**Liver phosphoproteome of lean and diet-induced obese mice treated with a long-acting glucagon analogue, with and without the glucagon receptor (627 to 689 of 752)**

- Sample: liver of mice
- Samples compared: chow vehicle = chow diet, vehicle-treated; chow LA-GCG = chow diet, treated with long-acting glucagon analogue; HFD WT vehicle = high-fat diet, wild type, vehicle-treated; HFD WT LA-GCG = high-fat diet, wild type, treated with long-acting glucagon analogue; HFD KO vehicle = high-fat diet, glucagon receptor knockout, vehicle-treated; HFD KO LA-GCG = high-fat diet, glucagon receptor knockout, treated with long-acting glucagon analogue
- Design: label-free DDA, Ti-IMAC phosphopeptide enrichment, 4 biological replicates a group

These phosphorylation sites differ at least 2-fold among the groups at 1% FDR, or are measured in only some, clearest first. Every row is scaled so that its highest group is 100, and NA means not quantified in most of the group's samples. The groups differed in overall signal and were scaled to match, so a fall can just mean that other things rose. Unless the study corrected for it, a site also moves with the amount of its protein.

{"symbol": "Glul", "site": "T328", "accession": "P15105", "chow vehicle": 55, "chow LA-GCG": "NA", "HFD WT vehicle": 62, "HFD WT LA-GCG": 16, "HFD KO vehicle": 100, "HFD KO LA-GCG": 85}
{"symbol": "Nelfe", "site": "S115", "accession": "P19426", "chow vehicle": 57, "chow LA-GCG": 56, "HFD WT vehicle": 82, "HFD WT LA-GCG": 47, "HFD KO vehicle": 100, "HFD KO LA-GCG": 100}
{"symbol": "Tfip11", "site": "S211", "accession": "Q9ERA6", "chow vehicle": 81, "chow LA-GCG": 100, "HFD WT vehicle": 64, "HFD WT LA-GCG": 76, "HFD KO vehicle": 60, "HFD KO LA-GCG": 42}
{"symbol": "Cops5", "site": "S284", "accession": "O35864", "chow vehicle": "NA", "chow LA-GCG": 100, "HFD WT vehicle": 30, "HFD WT LA-GCG": 48, "HFD KO vehicle": "NA", "HFD KO LA-GCG": "NA"}
{"symbol": "Sntb1", "site": "T73", "accession": "Q99L88", "chow vehicle": 39, "chow LA-GCG": 100, "HFD WT vehicle": 51, "HFD WT LA-GCG": 66, "HFD KO vehicle": 47, "HFD KO LA-GCG": 52}
{"symbol": "Pdlim5", "site": "S332", "accession": "Q8CI51", "chow vehicle": 60, "chow LA-GCG": 38, "HFD WT vehicle": 73, "HFD WT LA-GCG": 54, "HFD KO vehicle": 100, "HFD KO LA-GCG": 79}
{"symbol": "Larp1", "site": "S557", "accession": "Q6ZQ58", "chow vehicle": 36, "chow LA-GCG": 100, "HFD WT vehicle": 37, "HFD WT LA-GCG": 58, "HFD KO vehicle": "NA", "HFD KO LA-GCG": "NA"}
{"symbol": "Mapk14", "site": "Y182", "accession": "P47811", "chow vehicle": 23, "chow LA-GCG": "NA", "HFD WT vehicle": 100, "HFD WT LA-GCG": "NA", "HFD KO vehicle": 86, "HFD KO LA-GCG": 95}
{"symbol": "Aff4", "site": "S482", "accession": "Q9ESC8", "chow vehicle": 57, "chow LA-GCG": 100, "HFD WT vehicle": 42, "HFD WT LA-GCG": 71, "HFD KO vehicle": 43, "HFD KO LA-GCG": 42}
{"symbol": "Dock7", "site": "S432", "accession": "Q8R1A4", "chow vehicle": "NA", "chow LA-GCG": 100, "HFD WT vehicle": 57, "HFD WT LA-GCG": 69, "HFD KO vehicle": 38, "HFD KO LA-GCG": 56}
{"symbol": "Slc6a13", "site": "T29", "accession": "P31649", "chow vehicle": 67, "chow LA-GCG": 100, "HFD WT vehicle": 43, "HFD WT LA-GCG": 55, "HFD KO vehicle": 40, "HFD KO LA-GCG": 44}
{"symbol": "Foxo1", "site": "S295", "accession": "Q9R1E0", "chow vehicle": 87, "chow LA-GCG": 58, "HFD WT vehicle": 75, "HFD WT LA-GCG": 40, "HFD KO vehicle": 100, "HFD KO LA-GCG": 98}
{"symbol": "Irf6", "site": "S47", "accession": "P97431", "chow vehicle": 66, "chow LA-GCG": 41, "HFD WT vehicle": 72, "HFD WT LA-GCG": 43, "HFD KO vehicle": 96, "HFD KO LA-GCG": 100}
{"symbol": "Aldh4a1", "site": "S43", "accession": "Q8CHT0", "chow vehicle": 43, "chow LA-GCG": 100, "HFD WT vehicle": 62, "HFD WT LA-GCG": 60, "HFD KO vehicle": 41, "HFD KO LA-GCG": 44}
{"symbol": "Gys2", "site": "S627", "accession": "Q8VCB3", "chow vehicle": 77, "chow LA-GCG": 41, "HFD WT vehicle": 84, "HFD WT LA-GCG": 41, "HFD KO vehicle": 96, "HFD KO LA-GCG": 100}
{"symbol": "Snx12", "site": "S73", "accession": "O70493", "chow vehicle": 43, "chow LA-GCG": 100, "HFD WT vehicle": 43, "HFD WT LA-GCG": 80, "HFD KO vehicle": 45, "HFD KO LA-GCG": 43}
{"symbol": "Znrf2", "site": "S18", "accession": "Q71FD5", "chow vehicle": 56, "chow LA-GCG": 100, "HFD WT vehicle": 45, "HFD WT LA-GCG": 93, "HFD KO vehicle": 61, "HFD KO LA-GCG": 65}
{"symbol": "Naa15", "site": "S588", "accession": "Q80UM3", "chow vehicle": 66, "chow LA-GCG": 100, "HFD WT vehicle": 53, "HFD WT LA-GCG": 79, "HFD KO vehicle": 48, "HFD KO LA-GCG": 55}
{"symbol": "Reps1", "site": "S174", "accession": "O54916", "chow vehicle": 59, "chow LA-GCG": 100, "HFD WT vehicle": 52, "HFD WT LA-GCG": 96, "HFD KO vehicle": 59, "HFD KO LA-GCG": 44}
{"symbol": "Tmem115", "site": "S320", "accession": "Q9WUH1", "chow vehicle": 100, "chow LA-GCG": 50, "HFD WT vehicle": 88, "HFD WT LA-GCG": 58, "HFD KO vehicle": 80, "HFD KO LA-GCG": 96}
{"symbol": "Arhgap32", "site": "S706", "accession": "Q811P8", "chow vehicle": 69, "chow LA-GCG": 48, "HFD WT vehicle": 76, "HFD WT LA-GCG": 49, "HFD KO vehicle": 100, "HFD KO LA-GCG": 92}
{"symbol": "Sos1", "site": "S1082", "accession": "Q62245", "chow vehicle": 70, "chow LA-GCG": 46, "HFD WT vehicle": 94, "HFD WT LA-GCG": 55, "HFD KO vehicle": 96, "HFD KO LA-GCG": 100}
{"symbol": "Irs1", "site": "S3", "accession": "P35569", "chow vehicle": 54, "chow LA-GCG": 100, "HFD WT vehicle": 39, "HFD WT LA-GCG": 82, "HFD KO vehicle": 44, "HFD KO LA-GCG": 45}
{"symbol": "Tns2", "site": "S481", "accession": "Q8CGB6", "chow vehicle": 100, "chow LA-GCG": 97, "HFD WT vehicle": 84, "HFD WT LA-GCG": 74, "HFD KO vehicle": 47, "HFD KO LA-GCG": 57}
{"symbol": "Foxk1", "site": "S414", "accession": "P42128", "chow vehicle": 100, "chow LA-GCG": 47, "HFD WT vehicle": 96, "HFD WT LA-GCG": 61, "HFD KO vehicle": 93, "HFD KO LA-GCG": 86}
{"symbol": "Cast", "site": "S165", "accession": "P51125", "chow vehicle": 65, "chow LA-GCG": 47, "HFD WT vehicle": 80, "HFD WT LA-GCG": 61, "HFD KO vehicle": 100, "HFD KO LA-GCG": 77}
{"symbol": "Slc38a10", "site": "S866", "accession": "Q5I012", "chow vehicle": 82, "chow LA-GCG": 100, "HFD WT vehicle": 53, "HFD WT LA-GCG": 56, "HFD KO vehicle": 44, "HFD KO LA-GCG": 57}
{"symbol": "FAM120A", "site": "S415", "accession": "Q6A0A9", "chow vehicle": 40, "chow LA-GCG": 53, "HFD WT vehicle": 68, "HFD WT LA-GCG": 52, "HFD KO vehicle": 100, "HFD KO LA-GCG": 91}
{"symbol": "Casp6", "site": "S62", "accession": "O08738", "chow vehicle": "NA", "chow LA-GCG": 100, "HFD WT vehicle": 24, "HFD WT LA-GCG": 57, "HFD KO vehicle": "NA", "HFD KO LA-GCG": "NA"}
{"symbol": "Epb41l2", "site": "S86", "accession": "O70318", "chow vehicle": 55, "chow LA-GCG": 52, "HFD WT vehicle": 68, "HFD WT LA-GCG": 49, "HFD KO vehicle": 68, "HFD KO LA-GCG": 100}
{"symbol": "Bet1", "site": "S50", "accession": "O35623", "chow vehicle": 86, "chow LA-GCG": 46, "HFD WT vehicle": 79, "HFD WT LA-GCG": 40, "HFD KO vehicle": 73, "HFD KO LA-GCG": 100}
{"symbol": "Rps6ka1", "site": "S352", "accession": "P18653", "chow vehicle": 45, "chow LA-GCG": 46, "HFD WT vehicle": 100, "HFD WT LA-GCG": 92, "HFD KO vehicle": 95, "HFD KO LA-GCG": 95}
{"symbol": "Flcn", "site": "S62", "accession": "Q8QZS3", "chow vehicle": 92, "chow LA-GCG": 100, "HFD WT vehicle": 48, "HFD WT LA-GCG": 95, "HFD KO vehicle": 54, "HFD KO LA-GCG": 67}
{"symbol": "Acacb", "site": "S181", "accession": "E9Q4Z2", "chow vehicle": 52, "chow LA-GCG": "NA", "HFD WT vehicle": 46, "HFD WT LA-GCG": "NA", "HFD KO vehicle": 67, "HFD KO LA-GCG": 100}
{"symbol": "Acadl", "site": "S54", "accession": "P51174", "chow vehicle": 58, "chow LA-GCG": 78, "HFD WT vehicle": 65, "HFD WT LA-GCG": 100, "HFD KO vehicle": 46, "HFD KO LA-GCG": 51}
{"symbol": "Snap23", "site": "S110", "accession": "O09044", "chow vehicle": 100, "chow LA-GCG": 52, "HFD WT vehicle": 78, "HFD WT LA-GCG": 42, "HFD KO vehicle": 100, "HFD KO LA-GCG": 93}
{"symbol": "Tesk2", "site": "S369", "accession": "Q8VCT9", "chow vehicle": "NA", "chow LA-GCG": "NA", "HFD WT vehicle": "NA", "HFD WT LA-GCG": 41, "HFD KO vehicle": "NA", "HFD KO LA-GCG": 100}
{"symbol": "Fbxl20", "site": "T417", "accession": "Q9CZV8", "chow vehicle": 70, "chow LA-GCG": 41, "HFD WT vehicle": 64, "HFD WT LA-GCG": 78, "HFD KO vehicle": 99, "HFD KO LA-GCG": 100}
{"symbol": "Stard10", "site": "S284", "accession": "Q9JMD3", "chow vehicle": 89, "chow LA-GCG": 100, "HFD WT vehicle": 59, "HFD WT LA-GCG": 50, "HFD KO vehicle": 65, "HFD KO LA-GCG": 62}
{"symbol": "Pi4k2a", "site": "S462", "accession": "Q2TBE6", "chow vehicle": 45, "chow LA-GCG": 100, "HFD WT vehicle": 46, "HFD WT LA-GCG": 59, "HFD KO vehicle": 44, "HFD KO LA-GCG": 53}
{"symbol": "Eml4", "site": "S146", "accession": "Q3UMY5", "chow vehicle": 95, "chow LA-GCG": 43, "HFD WT vehicle": 96, "HFD WT LA-GCG": 90, "HFD KO vehicle": 100, "HFD KO LA-GCG": 99}
{"symbol": "Prkag2", "site": "S87", "accession": "Q91WG5", "chow vehicle": 74, "chow LA-GCG": 61, "HFD WT vehicle": 95, "HFD WT LA-GCG": 44, "HFD KO vehicle": 100, "HFD KO LA-GCG": 100}
{"symbol": "Fndc3a", "site": "S213", "accession": "Q8BX90", "chow vehicle": 100, "chow LA-GCG": 58, "HFD WT vehicle": 70, "HFD WT LA-GCG": 43, "HFD KO vehicle": 97, "HFD KO LA-GCG": 76}
{"symbol": "Eps8l2", "site": "S573", "accession": "Q99K30", "chow vehicle": 55, "chow LA-GCG": 45, "HFD WT vehicle": 93, "HFD WT LA-GCG": 67, "HFD KO vehicle": 100, "HFD KO LA-GCG": 87}
{"symbol": "Faf1", "site": "S581", "accession": "P54731", "chow vehicle": 62, "chow LA-GCG": 100, "HFD WT vehicle": 63, "HFD WT LA-GCG": 94, "HFD KO vehicle": 46, "HFD KO LA-GCG": 61}
{"symbol": "Slc3a2", "site": "S58", "accession": "P10852", "chow vehicle": 45, "chow LA-GCG": 70, "HFD WT vehicle": 54, "HFD WT LA-GCG": 100, "HFD KO vehicle": "NA", "HFD KO LA-GCG": "NA"}
{"symbol": "Pkn2", "site": "S582", "accession": "Q8BWW9", "chow vehicle": 46, "chow LA-GCG": 100, "HFD WT vehicle": 49, "HFD WT LA-GCG": 81, "HFD KO vehicle": 45, "HFD KO LA-GCG": 56}
{"symbol": "Arhgef5", "site": "S593", "accession": "E9Q7D5", "chow vehicle": 57, "chow LA-GCG": 50, "HFD WT vehicle": 85, "HFD WT LA-GCG": 62, "HFD KO vehicle": 100, "HFD KO LA-GCG": 98}
{"symbol": "Ppp1r12c", "site": "S431", "accession": "Q3UMT1", "chow vehicle": 86, "chow LA-GCG": 49, "HFD WT vehicle": 84, "HFD WT LA-GCG": 44, "HFD KO vehicle": 100, "HFD KO LA-GCG": 86}
{"symbol": "Rrp1", "site": "S434", "accession": "P56183", "chow vehicle": 73, "chow LA-GCG": 100, "HFD WT vehicle": 46, "HFD WT LA-GCG": 87, "HFD KO vehicle": 63, "HFD KO LA-GCG": 58}
{"symbol": "Eif4g3", "site": "T168", "accession": "Q80XI3", "chow vehicle": 73, "chow LA-GCG": 48, "HFD WT vehicle": 85, "HFD WT LA-GCG": 76, "HFD KO vehicle": 100, "HFD KO LA-GCG": 99}
{"symbol": "Eea1/Rab11fip3", "site": "S1265", "accession": "Q8BL66", "chow vehicle": "NA", "chow LA-GCG": 100, "HFD WT vehicle": "NA", "HFD WT LA-GCG": 48, "HFD KO vehicle": "NA", "HFD KO LA-GCG": "NA"}
{"symbol": "Gorasp1", "site": "T216", "accession": "Q91X51", "chow vehicle": 100, "chow LA-GCG": 44, "HFD WT vehicle": "NA", "HFD WT LA-GCG": "NA", "HFD KO vehicle": "NA", "HFD KO LA-GCG": "NA"}
{"symbol": "Mlxipl", "site": "S566", "accession": "Q99MZ3", "chow vehicle": 50, "chow LA-GCG": 49, "HFD WT vehicle": 71, "HFD WT LA-GCG": 47, "HFD KO vehicle": 100, "HFD KO LA-GCG": 97}
{"symbol": "Mtor", "site": "S1261", "accession": "Q9JLN9", "chow vehicle": 59, "chow LA-GCG": 47, "HFD WT vehicle": 98, "HFD WT LA-GCG": 45, "HFD KO vehicle": 88, "HFD KO LA-GCG": 100}
{"symbol": "Map4", "site": "S785", "accession": "P27546", "chow vehicle": 54, "chow LA-GCG": 42, "HFD WT vehicle": 78, "HFD WT LA-GCG": 61, "HFD KO vehicle": 90, "HFD KO LA-GCG": 100}
{"symbol": "Rpl24", "site": "S86", "accession": "Q8BP67", "chow vehicle": 57, "chow LA-GCG": 100, "HFD WT vehicle": 54, "HFD WT LA-GCG": 43, "HFD KO vehicle": 44, "HFD KO LA-GCG": 43}
{"symbol": "Mia2", "site": "S1271", "accession": "Q91ZV0", "chow vehicle": 56, "chow LA-GCG": 47, "HFD WT vehicle": 91, "HFD WT LA-GCG": 53, "HFD KO vehicle": 100, "HFD KO LA-GCG": 99}
{"symbol": "Retreg3", "site": "S320", "accession": "Q9CQV4", "chow vehicle": 57, "chow LA-GCG": 48, "HFD WT vehicle": 89, "HFD WT LA-GCG": 59, "HFD KO vehicle": 100, "HFD KO LA-GCG": 80}
{"symbol": "Sorbs1", "site": "S432", "accession": "Q62417", "chow vehicle": 47, "chow LA-GCG": 100, "HFD WT vehicle": 97, "HFD WT LA-GCG": 98, "HFD KO vehicle": 64, "HFD KO LA-GCG": 70}
{"symbol": "Lmna", "site": "S390", "accession": "P48678", "chow vehicle": 47, "chow LA-GCG": 91, "HFD WT vehicle": 58, "HFD WT LA-GCG": 100, "HFD KO vehicle": 56, "HFD KO LA-GCG": 50}
{"symbol": "Sec24a", "site": "T227", "accession": "Q3U2P1", "chow vehicle": 100, "chow LA-GCG": 43, "HFD WT vehicle": 85, "HFD WT LA-GCG": 48, "HFD KO vehicle": 100, "HFD KO LA-GCG": 69}
{"symbol": "Myo18a", "site": "S164", "accession": "Q9JMH9", "chow vehicle": 74, "chow LA-GCG": 89, "HFD WT vehicle": 61, "HFD WT LA-GCG": 100, "HFD KO vehicle": 44, "HFD KO LA-GCG": 66}